# Serum phosphatidylglycerols, phosphatidylinositols and phosphatidylethanolamines in mice after chronic high-fat diet and deoxycholic acid

For nine months, male C57BL/6 mice received standard chow or a high-fat diet, with or without deoxycholic acid in the drinking water. This design models obesity and bile reflux as risk factors for Barrett's esophagus. The chow's fat comes largely from fish meal and plant oils, while the high-fat diet relies on lard and soybean oil. Serum phospholipids were quantified by targeted HILIC LC-MS/MS.

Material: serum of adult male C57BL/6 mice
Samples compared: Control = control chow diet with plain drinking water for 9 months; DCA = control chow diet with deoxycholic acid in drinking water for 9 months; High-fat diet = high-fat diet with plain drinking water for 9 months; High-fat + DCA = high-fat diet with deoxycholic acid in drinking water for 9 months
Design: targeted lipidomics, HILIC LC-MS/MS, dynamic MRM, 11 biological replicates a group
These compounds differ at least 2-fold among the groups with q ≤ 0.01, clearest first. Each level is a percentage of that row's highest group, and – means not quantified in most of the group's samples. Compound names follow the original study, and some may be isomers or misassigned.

| compound | Control | DCA | High-fat diet | High-fat + DCA |
| --- | --- | --- | --- | --- |
| PG 20:4_16:1 | 31 | 10 | 100 | 55 |
| PG 18:2_18:0 | 30 | 17 | 100 | 91 |
| PE O-38:4 | 31 | 21 | 100 | 56 |
| PE P-38:3 | 35 | 24 | 100 | 57 |
| PG 18:2_18:1 | 22 | 23 | 100 | 92 |
| PG 18:2_16:0 | 30 | 23 | 100 | 98 |
| PI 34:3 | 66 | 100 | 24 | 33 |
| PI 32:3 | 41 | 100 | 18 | 24 |
| PI 32:2 | 46 | 100 | 22 | 24 |
| PG 20:4_16:0 | 32 | 20 | 100 | 55 |
| PI P-34:1 | 63 | 100 | 26 | 31 |
| PI 34:2 | 82 | 100 | 32 | 38 |
| PG 18:1/18:1 | 19 | 44 | 100 | 71 |
| PI 34:1 | 63 | 100 | 33 | 33 |
| PI 38:4 | 65 | 37 | 100 | 80 |
| PI 32:1 | 76 | 100 | 42 | 32 |
| PE P-34:1 or PE O-34:2 | 100 | 87 | 46 | 38 |
| PG 18:1_18:0 | 36 | 31 | 100 | 80 |
| PE P-34:2 | 100 | 69 | 45 | 34 |
| PI 34:0 | 69 | 100 | 37 | 35 |
| PE 38:4 | 63 | 39 | 100 | 95 |
| PE 34:3 | 96 | 100 | 32 | 49 |
| PI 36:3 | 88 | 100 | 42 | 61 |
| PE 36:5 | 100 | 62 | 33 | 45 |
| PG 18:0_16:0 | 38 | 31 | 100 | 70 |
| PE O-40:5 | 56 | 40 | 100 | 65 |
| PE 32:1 | 70 | 100 | 26 | 42 |
| PI 38:6 | 66 | 100 | 47 | 56 |
| SPBP 18:0;O2 | 32 | 53 | 100 | 73 |
| PE P-32:0 | 87 | 100 | 44 | 39 |
| PI 36:1 | 98 | 100 | 52 | 44 |
| PE 34:1 | 72 | 100 | 39 | 50 |
| PE 32:2 | 98 | 100 | 26 | 43 |
| PG 16:1_16:0 | 32 | 70 | 100 | 82 |

Phosphatidylglycerols, including PG 18:2_18:0 and PG 18:2_16:0, peak on high-fat diet and mostly stay high when DCA is added. Short, unsaturated phosphatidylinositols such as PI 32:2, 32:3 and 34:3 are highest in the chow plus DCA group and lowest on high-fat diet. Arachidonate-containing PI 38:4 and PE 38:4 follow the opposite pattern.